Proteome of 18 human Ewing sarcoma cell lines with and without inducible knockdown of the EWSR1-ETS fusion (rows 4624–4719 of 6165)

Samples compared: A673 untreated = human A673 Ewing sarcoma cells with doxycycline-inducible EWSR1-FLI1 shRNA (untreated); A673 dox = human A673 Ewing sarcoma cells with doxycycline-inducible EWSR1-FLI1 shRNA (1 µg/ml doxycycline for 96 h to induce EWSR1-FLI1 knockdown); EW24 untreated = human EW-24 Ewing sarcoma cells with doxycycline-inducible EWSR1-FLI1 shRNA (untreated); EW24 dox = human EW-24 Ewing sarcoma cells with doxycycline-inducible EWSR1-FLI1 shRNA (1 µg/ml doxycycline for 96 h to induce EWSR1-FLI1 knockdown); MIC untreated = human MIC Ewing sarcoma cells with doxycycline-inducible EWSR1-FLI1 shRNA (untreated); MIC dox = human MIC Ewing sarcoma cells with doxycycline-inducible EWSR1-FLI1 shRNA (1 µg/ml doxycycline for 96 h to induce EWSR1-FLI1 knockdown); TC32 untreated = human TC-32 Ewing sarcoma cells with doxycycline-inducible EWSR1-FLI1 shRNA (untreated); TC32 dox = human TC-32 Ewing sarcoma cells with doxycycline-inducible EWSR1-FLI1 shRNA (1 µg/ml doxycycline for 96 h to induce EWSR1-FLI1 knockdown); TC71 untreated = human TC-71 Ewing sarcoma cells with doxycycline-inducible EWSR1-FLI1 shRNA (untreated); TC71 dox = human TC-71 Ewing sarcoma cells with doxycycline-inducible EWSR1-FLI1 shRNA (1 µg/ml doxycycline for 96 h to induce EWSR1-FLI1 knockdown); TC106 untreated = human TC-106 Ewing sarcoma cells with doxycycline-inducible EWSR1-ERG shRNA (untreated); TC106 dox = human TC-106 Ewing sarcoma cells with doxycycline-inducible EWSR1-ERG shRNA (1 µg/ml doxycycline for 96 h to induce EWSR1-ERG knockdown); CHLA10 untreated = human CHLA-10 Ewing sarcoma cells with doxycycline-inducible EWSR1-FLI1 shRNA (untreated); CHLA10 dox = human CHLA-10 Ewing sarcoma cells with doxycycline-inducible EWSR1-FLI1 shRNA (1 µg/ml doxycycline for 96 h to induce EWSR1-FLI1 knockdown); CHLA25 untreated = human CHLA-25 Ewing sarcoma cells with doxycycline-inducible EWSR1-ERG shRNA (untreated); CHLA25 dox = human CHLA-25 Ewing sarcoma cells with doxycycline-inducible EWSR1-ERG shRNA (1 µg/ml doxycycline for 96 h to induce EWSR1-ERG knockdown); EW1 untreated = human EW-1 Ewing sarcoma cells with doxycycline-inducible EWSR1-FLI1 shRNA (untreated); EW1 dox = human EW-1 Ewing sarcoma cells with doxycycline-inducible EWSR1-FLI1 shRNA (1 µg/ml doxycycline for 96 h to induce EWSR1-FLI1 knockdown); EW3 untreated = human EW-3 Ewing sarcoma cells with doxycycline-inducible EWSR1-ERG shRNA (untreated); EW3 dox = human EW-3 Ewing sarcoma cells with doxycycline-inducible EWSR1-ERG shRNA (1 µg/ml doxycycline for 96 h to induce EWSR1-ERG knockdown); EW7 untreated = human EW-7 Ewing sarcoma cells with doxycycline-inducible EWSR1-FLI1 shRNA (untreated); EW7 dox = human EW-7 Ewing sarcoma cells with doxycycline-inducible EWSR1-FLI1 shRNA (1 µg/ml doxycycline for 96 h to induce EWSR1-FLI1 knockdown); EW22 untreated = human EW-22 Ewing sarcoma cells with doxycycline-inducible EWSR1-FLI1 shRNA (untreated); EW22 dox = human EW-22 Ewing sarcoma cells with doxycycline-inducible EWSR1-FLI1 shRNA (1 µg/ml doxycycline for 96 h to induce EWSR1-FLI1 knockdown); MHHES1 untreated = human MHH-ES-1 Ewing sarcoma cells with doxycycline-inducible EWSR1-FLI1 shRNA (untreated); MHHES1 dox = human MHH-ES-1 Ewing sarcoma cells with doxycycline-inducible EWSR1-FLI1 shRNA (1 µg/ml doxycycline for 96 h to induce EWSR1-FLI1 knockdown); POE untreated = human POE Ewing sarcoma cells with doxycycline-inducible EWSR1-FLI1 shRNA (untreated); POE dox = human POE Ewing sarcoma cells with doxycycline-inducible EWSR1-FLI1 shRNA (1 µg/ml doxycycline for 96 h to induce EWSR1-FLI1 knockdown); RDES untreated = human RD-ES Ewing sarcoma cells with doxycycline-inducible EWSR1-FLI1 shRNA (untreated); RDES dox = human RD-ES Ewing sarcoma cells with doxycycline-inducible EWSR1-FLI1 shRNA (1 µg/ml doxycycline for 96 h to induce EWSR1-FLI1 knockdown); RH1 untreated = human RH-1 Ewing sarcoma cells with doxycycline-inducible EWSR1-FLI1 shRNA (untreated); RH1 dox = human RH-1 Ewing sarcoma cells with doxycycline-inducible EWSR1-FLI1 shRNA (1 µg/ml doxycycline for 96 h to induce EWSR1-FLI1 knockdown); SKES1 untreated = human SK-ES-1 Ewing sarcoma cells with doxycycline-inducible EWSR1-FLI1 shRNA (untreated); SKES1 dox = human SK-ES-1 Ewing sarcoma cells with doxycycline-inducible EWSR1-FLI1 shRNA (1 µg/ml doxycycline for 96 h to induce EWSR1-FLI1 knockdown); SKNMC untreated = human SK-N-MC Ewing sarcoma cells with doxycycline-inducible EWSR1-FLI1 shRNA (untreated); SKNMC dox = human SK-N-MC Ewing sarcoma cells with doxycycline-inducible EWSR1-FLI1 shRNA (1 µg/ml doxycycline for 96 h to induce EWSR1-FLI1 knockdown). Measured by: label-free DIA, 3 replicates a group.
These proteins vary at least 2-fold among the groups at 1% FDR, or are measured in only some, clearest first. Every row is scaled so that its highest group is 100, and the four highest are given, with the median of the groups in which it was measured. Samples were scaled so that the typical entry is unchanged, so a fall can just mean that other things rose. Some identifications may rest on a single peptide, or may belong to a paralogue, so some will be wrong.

Gene	Protein	Levels
PTGIS	Prostacyclin synthase	MIC untreated (100), MIC dox (96), EW22 dox (90), CHLA10 dox (79), median of 34 (49)
TNRC6A	Trinucleotide repeat-containing gene 6A protein	MIC dox (100), MIC untreated (98), EW1 untreated (93), CHLA10 dox (89), median of 34 (42)
COQ8A	Atypical kinase COQ8A, mitochondrial	CHLA10 untreated (100), CHLA10 dox (93), TC32 dox (16), TC32 untreated (15)
LRWD1	Leucine-rich repeat and WD repeat-containing protein 1	MIC untreated (100), MIC dox (91), RH1 untreated (80), TC71 untreated (77), median of 36 (44)
CMPK1	UMP-CMP kinase	CHLA10 dox (100), SKES1 dox (96), SKES1 untreated (94), CHLA10 untreated (91), median of 36 (66)
SF3B5	Splicing factor 3B subunit 5	TC106 dox (100), TC106 untreated (40), TC71 dox (21), CHLA25 untreated (21), median of 8 (14)
RAB2A	Ras-related protein Rab-2A	EW22 dox (100), CHLA10 untreated (92), CHLA10 dox (90), MHHES1 untreated (86), median of 36 (65)
EXOSC7	Exosome complex component RRP42	TC71 untreated (100), TC71 dox (73), TC32 untreated (71), MIC untreated (60), median of 36 (52)
RPS18	Small ribosomal subunit protein uS13	TC71 untreated (100), TC32 untreated (89), RH1 untreated (87), RH1 dox (85), median of 36 (66)
NCLN	BOS complex subunit NCLN	A673 dox (100), A673 untreated (83), POE untreated (80), EW1 dox (77), median of 36 (61)
TMED10	Transmembrane emp24 domain-containing protein 10	EW1 dox (100), TC71 dox (92), A673 dox (88), TC106 untreated (86), median of 36 (68)
PRMT1	Protein arginine N-methyltransferase 1	TC106 untreated (100), TC106 dox (92), EW3 untreated (88), A673 untreated (86), median of 36 (70)
SAMM50	Sorting and assembly machinery component 50 homolog	RH1 dox (100), RH1 untreated (89), EW1 dox (85), POE dox (81), median of 36 (59)
ZMYND8	MYND-type zinc finger-containing chromatin reader ZMYND8	MHHES1 untreated (100), A673 untreated (97), POE untreated (96), A673 dox (90), median of 36 (72)
NUDT21	Cleavage and polyadenylation specificity factor subunit 5	EW7 dox (100), CHLA25 untreated (98), TC71 dox (92), TC106 dox (91), median of 36 (80)
BRD4	Bromodomain-containing protein 4	RH1 untreated (100), MHHES1 untreated (99), RH1 dox (95), CHLA10 dox (87), median of 36 (49)
DHX37	Probable ATP-dependent RNA helicase DHX37	RDES dox (100), A673 dox (80), MHHES1 dox (58), RDES untreated (51), median of 36 (32)
PLA2G4A	Cytosolic phospholipase A2	TC106 dox (100), TC106 untreated (56), TC71 untreated (45), A673 untreated (27), median of 14 (24)
RFX5	DNA-binding protein RFX5	TC32 untreated (100), TC32 dox (75), TC71 untreated (22), TC71 dox (14), median of 6 (14)
RPS26	Small ribosomal subunit protein eS26	RH1 untreated (100), RDES untreated (92), RH1 dox (90), TC71 untreated (87), median of 36 (64)
NUP160	Nuclear pore complex protein Nup160	MHHES1 untreated (100), TC71 untreated (95), EW1 untreated (88), A673 untreated (84), median of 36 (58)
NMNAT1	Nicotinamide/nicotinic acid mononucleotide adenylyltransferase 1	EW22 dox (100), EW22 untreated (74), SKES1 dox (70), SKNMC dox (37), median of 12 (21)
ARF3	ADP-ribosylation factor 3	EW7 dox (100), EW7 untreated (76), TC106 untreated (48), EW3 dox (44), median of 36 (29)
GARIN4	Golgi-associated RAB2 interactor protein 4	CHLA25 dox (100), CHLA25 untreated (90), EW1 untreated (75), TC106 untreated (70), median of 32 (46)
SRRT	Serrate RNA effector molecule homolog	SKES1 dox (100), SKES1 untreated (93), CHLA10 dox (91), RH1 untreated (85), median of 36 (63)
H2AC21	Histone H2A type 2-B	TC32 dox (100), TC71 untreated (96), TC106 dox (90), TC106 untreated (88), median of 36 (50)
UBE2G2	Ubiquitin-conjugating enzyme E2 G2	RDES dox (100), A673 dox (81), TC71 dox (81), RDES untreated (78), median of 16 (47)
TPD52L1	Tumor protein D53	TC32 dox (100), TC32 untreated (68), MHHES1 dox (24), MHHES1 untreated (8)
CAPZA1	F-actin-capping protein subunit alpha-1	RDES dox (100), MHHES1 dox (84), EW22 untreated (80), EW22 dox (80), median of 36 (58)
MTFP1	Mitochondrial fission process protein 1	EW1 dox (100), TC106 untreated (99), TC106 dox (98), EW1 untreated (85), median of 34 (26)
MT-CO3	Cytochrome c oxidase subunit 3	TC71 untreated (100), POE untreated (100), CHLA10 untreated (98), RH1 untreated (92), median of 34 (54)
ATF7IP	Activating transcription factor 7-interacting protein 1	A673 dox (100), POE dox (92), POE untreated (85), MHHES1 dox (83), median of 26 (47)
PSMC3	26S proteasome regulatory subunit 6A	TC106 dox (100), RDES dox (99), A673 dox (91), TC106 untreated (89), median of 36 (68)
PGP	Glycerol-3-phosphate phosphatase	EW3 untreated (100), TC71 untreated (99), CHLA25 dox (97), TC71 dox (95), median of 36 (70)
TTI2	TELO2-interacting protein 2	MHHES1 dox (100), CHLA10 dox (84), SKNMC untreated (61), EW24 dox (47), median of 36 (21)
GON4L	GON-4-like protein	CHLA10 untreated (100), CHLA10 dox (84), TC71 dox (50), TC106 dox (47), median of 10 (36)
LPIN1	Phosphatidate phosphatase LPIN1	RDES dox (100), A673 untreated (69), RDES untreated (58), EW3 dox (49), median of 8 (37)
RPL9	Large ribosomal subunit protein uL6	TC71 untreated (100), SKES1 untreated (92), EW1 untreated (89), RH1 untreated (88), median of 36 (76)
STAT3	Signal transducer and activator of transcription 3	TC106 untreated (100), SKNMC untreated (88), SKNMC dox (86), TC106 dox (84), median of 36 (64)
TAMM41	Phosphatidate cytidylyltransferase, mitochondrial	EW1 untreated (100), EW1 dox (97), CHLA10 untreated (80), CHLA10 dox (73), median of 20 (47)
TP53RK	EKC/KEOPS complex subunit TP53RK	CHLA25 dox (100), CHLA25 untreated (99), RDES untreated (86), SKNMC untreated (85), median of 36 (68)
TOR2A	Torsin-2A	SKES1 dox (100), SKES1 untreated (82), CHLA10 dox (56), CHLA10 untreated (52), median of 8 (31)
MTA2	Metastasis-associated protein MTA2	POE dox (100), RH1 untreated (98), RH1 dox (88), POE untreated (85), median of 36 (44)
PSMD4	26S proteasome non-ATPase regulatory subunit 4	EW3 dox (100), CHLA10 dox (97), EW3 untreated (93), TC106 untreated (86), median of 36 (64)
GM2A	Ganglioside GM2 activator	EW22 untreated (100), EW22 dox (79), EW24 untreated (12), EW24 dox (8), median of 6 (8)
DDX21	Nucleolar RNA helicase 2	TC71 untreated (100), TC106 dox (96), TC106 untreated (92), MIC dox (88), median of 36 (67)
PAX3	Paired box protein Pax-3	TC32 untreated (100), CHLA10 untreated (83), TC32 dox (66), CHLA10 dox (66), median of 16 (26)
CHML	Rab proteins geranylgeranyltransferase component A 2	EW22 untreated (100), EW24 untreated (91), EW24 dox (80), EW7 dox (71), median of 16 (51)
SLC2A3	Solute carrier family 2, facilitated glucose transporter member 3	TC106 dox (100), TC106 untreated (59), RDES dox (36), RDES untreated (10), median of 6 (10)
RPL7A	Large ribosomal subunit protein eL8	TC32 untreated (100), TC71 untreated (100), RDES untreated (91), SKES1 untreated (90), median of 36 (73)
SEC61G	Protein transport protein Sec61 subunit gamma	MHHES1 untreated (100), RDES untreated (80), A673 untreated (79), CHLA10 untreated (79), median of 36 (52)
UBE2A	Ubiquitin-conjugating enzyme E2 A	CHLA25 untreated (100), TC32 untreated (85), TC106 dox (77), TC106 untreated (77), median of 26 (52)
FBXW2	F-box/WD repeat-containing protein 2	CHLA25 dox (100), CHLA25 untreated (62), EW3 dox (54), RDES dox (54), median of 28 (39)
ARPIN	Arpin	EW7 dox (100), TC32 untreated (95), POE untreated (88), POE dox (86), median of 24 (45)
FOCAD	Focadhesin	EW3 dox (100), SKNMC dox (91), EW3 untreated (88), RH1 dox (87), median of 36 (67)
UBXN1	UBX domain-containing protein 1	POE dox (100), POE untreated (93), A673 dox (89), MHHES1 dox (87), median of 36 (59)
RABEP2	Rab GTPase-binding effector protein 2	CHLA25 dox (100), RDES untreated (94), RDES dox (85), CHLA25 untreated (81), median of 18 (47)
TCEA3	Transcription elongation factor A protein 3	SKES1 untreated (100), MIC untreated (98), MIC dox (85), SKNMC dox (68), median of 10 (54)
ALDOC	Fructose-bisphosphate aldolase C	CHLA25 dox (100), RDES dox (98), RDES untreated (97), TC106 dox (95), median of 36 (58)
SH3BP1	SH3 domain-binding protein 1	RH1 dox (100), RH1 untreated (97), TC71 dox (95), CHLA25 dox (81), median of 26 (45)
PDCD11	Protein RRP5 homolog	TC71 untreated (100), EW1 untreated (99), RH1 untreated (92), MIC dox (91), median of 36 (54)
HERC2	E3 ubiquitin-protein ligase HERC2	EW22 dox (100), EW22 untreated (87), TC71 untreated (75), MHHES1 dox (69), median of 36 (43)
MAGEE1	Melanoma-associated antigen E1	TC106 dox (100), RDES dox (93), EW3 dox (89), A673 dox (84), median of 36 (63)
PCNT	Pericentrin	SKNMC dox (100), SKNMC untreated (94), CHLA10 untreated (86), MHHES1 untreated (83), median of 28 (64)
THOC2	THO complex subunit 2	MIC untreated (100), MIC dox (97), CHLA10 dox (88), CHLA25 dox (86), median of 36 (70)
TMC8	Transmembrane channel-like protein 8	RDES dox (100), TC106 dox (93), EW3 dox (92), EW24 dox (92), median of 34 (64)
SMG9	Nonsense-mediated mRNA decay factor SMG9	CHLA25 untreated (100), CHLA25 dox (75), CHLA10 untreated (68), CHLA10 dox (66), median of 26 (50)
CHD4	Chromodomain-helicase-DNA-binding protein 4	EW7 untreated (100), RH1 untreated (89), TC71 untreated (86), RH1 dox (84), median of 36 (49)
FTL	Ferritin light chain	EW7 dox (100), CHLA25 dox (88), RDES dox (84), TC106 dox (80), median of 16 (58)
WDR6	tRNA (34-2'-O)-methyltransferase regulator WDR6	TC106 untreated (100), TC32 dox (96), TC32 untreated (90), TC106 dox (90), median of 18 (66)
DPF2	Zinc finger protein ubi-d4	TC71 dox (100), TC71 untreated (88), SKNMC dox (84), CHLA10 dox (81), median of 36 (49)
ESCO1	N-acetyltransferase ESCO1	TC106 dox (100), TC106 untreated (96), MHHES1 dox (86), EW1 dox (73), median of 36 (53)
HDAC7	Histone deacetylase 7	EW22 dox (100), CHLA25 untreated (89), EW22 untreated (85), CHLA25 dox (84), median of 26 (65)
CRTC3	CREB-regulated transcription coactivator 3	EW7 dox (100), EW22 dox (88), POE dox (81), EW22 untreated (73), median of 16 (28)
KLHL22	Kelch-like protein 22	CHLA10 dox (100), CHLA10 untreated (88), SKNMC dox (67), SKNMC untreated (44), median of 10 (29)
TNS3	Tensin-3	POE dox (100), EW22 dox (71), POE untreated (64), EW22 untreated (28), median of 6 (28)
ATIC	Bifunctional purine biosynthesis protein ATIC	CHLA25 untreated (100), MHHES1 untreated (97), MHHES1 dox (95), EW3 untreated (93), median of 36 (67)
LSM4	U6 snRNA-associated Sm-like protein LSm4	SKES1 dox (100), EW22 untreated (96), SKES1 untreated (93), EW22 dox (92), median of 36 (60)
DRAP1	Dr1-associated corepressor	RDES dox (100), RDES untreated (95), EW3 dox (92), MHHES1 dox (91), median of 36 (66)
ATP6V1C1	V-type proton ATPase subunit C 1	EW3 dox (100), RH1 dox (94), EW7 untreated (82), TC32 untreated (80), median of 36 (55)
MRPS26	Small ribosomal subunit protein mS26	TC71 dox (100), TC71 untreated (91), EW1 dox (88), EW7 dox (82), median of 32 (63)
NCOA4	Nuclear receptor coactivator 4	EW1 untreated (100), EW1 dox (99), SKES1 untreated (92), EW22 untreated (92), median of 32 (18)
LRCH2	Leucine-rich repeat and calponin homology domain-containing protein 2	RDES dox (100), RDES untreated (97), EW22 untreated (60), EW22 dox (59), median of 18 (11)
CENPF	Centromere protein F	CHLA25 untreated (100), CHLA25 dox (98), SKES1 dox (81), SKES1 untreated (80), median of 36 (34)
TRAPPC3	Trafficking protein particle complex subunit 3	CHLA25 dox (100), CHLA10 untreated (92), CHLA25 untreated (89), EW22 untreated (88), median of 36 (63)
COX7A2L	Cytochrome c oxidase subunit 7A2-like, mitochondrial	RH1 dox (100), RH1 untreated (97), EW7 dox (91), EW7 untreated (89), median of 34 (50)
RLIG1	RNA ligase 1	RDES untreated (100), TC32 untreated (94), SKES1 untreated (92), SKNMC untreated (91), median of 36 (74)
NCBP2AS2	Protein NCBP2AS2	TC106 dox (100), CHLA10 dox (96), MIC dox (71), CHLA10 untreated (66), median of 12 (44)
RPL13	Large ribosomal subunit protein eL13	RH1 untreated (100), TC32 untreated (100), TC32 dox (95), TC71 untreated (95), median of 36 (75)
FGD1	FYVE, RhoGEF and PH domain-containing protein 1	SKNMC untreated (100), SKNMC dox (69), MIC dox (69), CHLA10 untreated (66), median of 36 (50)
SDHB	Succinate dehydrogenase [ubiquinone] iron-sulfur subunit, mitochondrial	EW1 dox (100), EW1 untreated (75), RH1 dox (72), SKES1 dox (61), median of 34 (46)
LMBRD1	Lysosomal cobalamin transport escort protein LMBD1	CHLA25 untreated (100), EW22 dox (100), TC106 dox (99), EW24 dox (96), median of 36 (45)
SMU1	WD40 repeat-containing protein SMU1	TC71 untreated (100), EW1 untreated (87), TC71 dox (84), POE dox (82), median of 36 (68)
RPL15	Large ribosomal subunit protein eL15	TC32 untreated (100), TC32 dox (91), TC71 untreated (91), TC71 dox (85), median of 36 (63)
RPL7	Large ribosomal subunit protein uL30	TC32 untreated (100), TC71 untreated (93), RH1 untreated (92), RDES untreated (92), median of 36 (70)
PCDHGC4	Protocadherin gamma-C4	CHLA10 dox (100), CHLA10 untreated (91), EW3 dox (90), A673 dox (82), median of 36 (46)